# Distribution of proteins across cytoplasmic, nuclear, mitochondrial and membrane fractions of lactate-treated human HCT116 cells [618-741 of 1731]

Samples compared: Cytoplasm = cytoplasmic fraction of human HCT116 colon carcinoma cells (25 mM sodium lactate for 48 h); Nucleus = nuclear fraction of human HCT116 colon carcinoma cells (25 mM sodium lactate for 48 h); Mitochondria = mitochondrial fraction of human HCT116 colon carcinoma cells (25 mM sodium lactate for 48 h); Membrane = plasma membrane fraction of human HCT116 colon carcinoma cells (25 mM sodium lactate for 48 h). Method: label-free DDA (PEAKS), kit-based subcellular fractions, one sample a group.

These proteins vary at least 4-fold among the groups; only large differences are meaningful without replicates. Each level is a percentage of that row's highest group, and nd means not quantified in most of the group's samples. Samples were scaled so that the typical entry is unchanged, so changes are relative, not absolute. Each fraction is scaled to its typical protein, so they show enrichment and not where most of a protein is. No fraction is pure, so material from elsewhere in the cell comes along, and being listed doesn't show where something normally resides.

gene	description	Cytoplasm	Nucleus	Mitochondria	Membrane
GSR	Glutathione reductase, mitochondrial	100	<1	4	39
MRRF	Ribosome-recycling factor, mitochondrial	2	100	13	<1
CCAR1	Cell division cycle and apoptosis regulator protein 1	10	100	<1	<1
DNTTIP2	Deoxynucleotidyltransferase terminal-interacting protein 2	<1	100	nd	nd
SARNP	SAP domain-containing ribonucleoprotein	4	100	2	2
CTSD	Cathepsin D	55	3	8	100
SRSF6	Serine/arginine-rich splicing factor 6	14	100	7	4
FDFT1	Squalene synthase	<1	58	100	31
RPL22	Large ribosomal subunit protein eL22	25	100	18	65
NDRG1	Protein NDRG1	42	2	52	100
MTDH	Protein LYRIC	6	85	100	62
DNAJA3	DnaJ homolog subfamily A member 3, mitochondrial	<1	16	100	6
MRPL49	Large ribosomal subunit protein mL49	2	1	100	3
G6PD	Glucose-6-phosphate 1-dehydrogenase	100	<1	7	30
PITPNB	Phosphatidylinositol transfer protein beta isoform	4	<1	100	5
COA3	Cytochrome c oxidase assembly factor 3 homolog, mitochondrial	nd	nd	100	2
MTREX	Exosome RNA helicase MTR4	13	100	nd	<1
ATP6V1B2	V-type proton ATPase subunit B, brain isoform	10	4	13	100
CIRBP	Cold-inducible RNA-binding protein	14	100	5	16
CBX1	Chromobox protein homolog 1	48	100	nd	1
H2AC21	Histone H2A type 2-B	nd	100	11	<1
UTP25	U3 small nucleolar RNA-associated protein 25 homolog	7	100	nd	nd
HLA-A	HLA class I histocompatibility antigen, A alpha chain	2	8	52	100
CSE1L	Exportin-2	98	7	36	100
SRP14	Signal recognition particle 14 kDa protein	26	100	14	34
TCERG1	Transcription elongation regulator 1	7	100	22	16
DDX52	Probable ATP-dependent RNA helicase DDX52	4	100	7	2
MGST1	Microsomal glutathione S-transferase 1	nd	22	100	21
RAB5C	Ras-related protein Rab-5C	2	11	100	43
HIGD1A	HIG1 domain family member 1A, mitochondrial	nd	nd	100	2
RBM17	Splicing factor 45	12	100	2	<1
AHCTF1	Protein ELYS	<1	100	nd	nd
SEPTIN7	Septin-7	9	13	18	100
EIF3B	Eukaryotic translation initiation factor 3 subunit B	100	3	43	47
SAP18	Histone deacetylase complex subunit SAP18	5	100	nd	<1
YWHAB	14-3-3 protein beta/alpha	100	<1	30	96
VAT1	Synaptic vesicle membrane protein VAT-1 homolog	82	2	17	100
CDC42	Cell division control protein 42 homolog	22	5	64	100
UQCC2	Ubiquinol-cytochrome c reductase complex assembly factor 2	nd	4	100	<1
CAP1	Adenylyl cyclase-associated protein 1	100	<1	19	98
MRPL13	Large ribosomal subunit protein uL13m	<1	<1	100	2
PLRG1	Pleiotropic regulator 1	5	100	nd	1
NCOA5	Nuclear receptor coactivator 5	nd	100	<1	nd
DNAJC19	Mitochondrial import inner membrane translocase subunit TIM14	nd	2	100	nd
MRPL50	Large ribosomal subunit protein mL50	4	<1	100	5
NDUFAF2	NADH dehydrogenase [ubiquinone] 1 alpha subcomplex assembly factor 2	2	13	100	6
MTPAP	Poly(A) RNA polymerase, mitochondrial	2	18	100	3
LYAR	Cell growth-regulating nucleolar protein	33	100	3	18
BCAS2	Pre-mRNA-splicing factor SPF27	4	100	nd	2
ATP6V1A	V-type proton ATPase catalytic subunit A	16	3	23	100
GNAS	Guanine nucleotide-binding protein G(s) subunit alpha isoforms XLas	<1	6	28	100
S100A16	Protein S100-A16	2	56	33	100
PRP4K	Serine/threonine-protein kinase PRP4 homolog	<1	100	<1	nd
POLR2A	DNA-directed RNA polymerase II subunit RPB1	11	100	nd	<1
PDCD6IP	Programmed cell death 6-interacting protein	39	3	67	100
SLIRP	SRA stem-loop-interacting RNA-binding protein, mitochondrial	25	7	100	13
PKP2	Plakophilin-2	nd	49	100	9
PRMT1	Protein arginine N-methyltransferase 1	100	22	7	28
WDR18	WD repeat-containing protein 18	<1	100	nd	nd
HEXB	Beta-hexosaminidase subunit beta	37	nd	4	100
TALDO1	Transaldolase	100	nd	nd	15
COMT	Catechol O-methyltransferase	20	4	100	33
SPG7	Mitochondrial inner membrane m-AAA protease component paraplegin	nd	nd	100	<1
MRPL28	Large ribosomal subunit protein bL28m	<1	<1	100	2
RARS1	Arginine--tRNA ligase, cytoplasmic	100	9	21	33
SSB	Lupus La protein	100	3	nd	14
PHF5A	PHD finger-like domain-containing protein 5A	14	100	6	3
SMARCA4	SWI/SNF-related matrix-associated actin-dependent regulator of chromatin subfamily A member 4	3	100	<1	<1
BUB3	Mitotic checkpoint protein BUB3	25	100	65	16
RPL22L1	Ribosomal protein eL22-like	25	100	18	63
PAICS	Bifunctional phosphoribosylaminoimidazole carboxylase/phosphoribosylaminoimidazole succinocarboxamide synthetase	100	5	42	98
RANBP2	E3 SUMO-protein ligase RanBP2	56	100	25	16
LONP1	Lon protease homolog, mitochondrial	43	7	100	29
NPM3	Nucleoplasmin-3	74	100	9	35
USP5	Ubiquitin carboxyl-terminal hydrolase 5	100	<1	9	32
PSMD1	26S proteasome non-ATPase regulatory subunit 1	100	4	12	21
NACA	Nascent polypeptide-associated complex subunit alpha	100	26	5	52
CAT	Catalase	15	nd	nd	100
CAND1	Cullin-associated NEDD8-dissociated protein 1	87	7	11	100
PLS3	Plastin-3	24	<1	<1	100
NASP	Nuclear autoantigenic sperm protein	100	nd	nd	23
SFXN4	Sideroflexin-4	nd	nd	100	<1
ZC3H14	Zinc finger CCCH domain-containing protein 14	<1	100	nd	nd
ESD	S-formylglutathione hydrolase	100	<1	8	27
ADAM10	Disintegrin and metalloproteinase domain-containing protein 10	2	10	29	100
MRPL11	Large ribosomal subunit protein uL11m	2	5	100	2
UBTF	Nucleolar transcription factor 1	6	100	20	12
IGF2BP3	Insulin-like growth factor 2 mRNA-binding protein 3	37	100	22	26
RBM10	RNA-binding protein 10	5	100	nd	nd
RMND1	Required for meiotic nuclear division protein 1 homolog	nd	nd	100	<1
SYNJ2BP	Synaptojanin-2-binding protein	nd	nd	100	<1
DLD	Dihydrolipoyl dehydrogenase, mitochondrial	80	16	100	41
PSMA5	Proteasome subunit alpha type-5	100	2	4	39
MAT2A	S-adenosylmethionine synthase isoform type-2	100	nd	nd	9
HDAC1	Histone deacetylase 1	13	100	7	9
MRPL2	Large ribosomal subunit protein uL2m	3	1	100	3
TPM3	Tropomyosin alpha-3 chain	38	8	4	100
PLCB3	1-phosphatidylinositol 4,5-bisphosphate phosphodiesterase beta-3	12	22	1	100
AK2	Adenylate kinase 2, mitochondrial	100	nd	46	11
IGF2R	Cation-independent mannose-6-phosphate receptor	5	1	56	100
PSMA1	Proteasome subunit alpha type-1	100	nd	<1	16
IARS1	Isoleucine--tRNA ligase, cytoplasmic	100	8	29	40
TARS1	Threonine--tRNA ligase 1, cytoplasmic	100	9	2	32
TOP2B	DNA topoisomerase 2-beta	1	100	<1	nd
CPSF2	Cleavage and polyadenylation specificity factor subunit 2	<1	100	<1	nd
TIAL1	Nucleolysin TIAR	6	100	1	2
DDX10	Probable ATP-dependent RNA helicase DDX10	<1	100	nd	nd
DECR1	2,4-dienoyl-CoA reductase [(3E)-enoyl-CoA-producing], mitochondrial	20	100	89	26
AP2A1	AP-2 complex subunit alpha-1	14	35	29	100
AAAS	Aladin	nd	100	21	4
EIF2S2	Eukaryotic translation initiation factor 2 subunit 2	40	100	7	41
CS	Citrate synthase, mitochondrial	100	6	63	19
GLUD1	Glutamate dehydrogenase 1, mitochondrial	100	16	94	45
ITGAV	Integrin alpha-V	nd	nd	20	100
MRPL9	Large ribosomal subunit protein bL9m	2	<1	100	3
SLC25A15	Mitochondrial ornithine transporter 1	nd	nd	100	2
MRPL23	Large ribosomal subunit protein uL23m	2	nd	100	2
CAMK2D	Calcium/calmodulin-dependent protein kinase type II subunit delta	19	92	100	34
MICOS10	MICOS complex subunit MIC10	nd	nd	100	<1
MYH10	Myosin-10	11	100	94	46
PDCD6	Programmed cell death protein 6	2	100	<1	33
CAD	Multifunctional protein CAD	100	4	43	37
COMTD1	Catechol O-methyltransferase domain-containing protein 1	nd	2	100	<1
LARS1	Leucine--tRNA ligase, cytoplasmic	100	7	33	17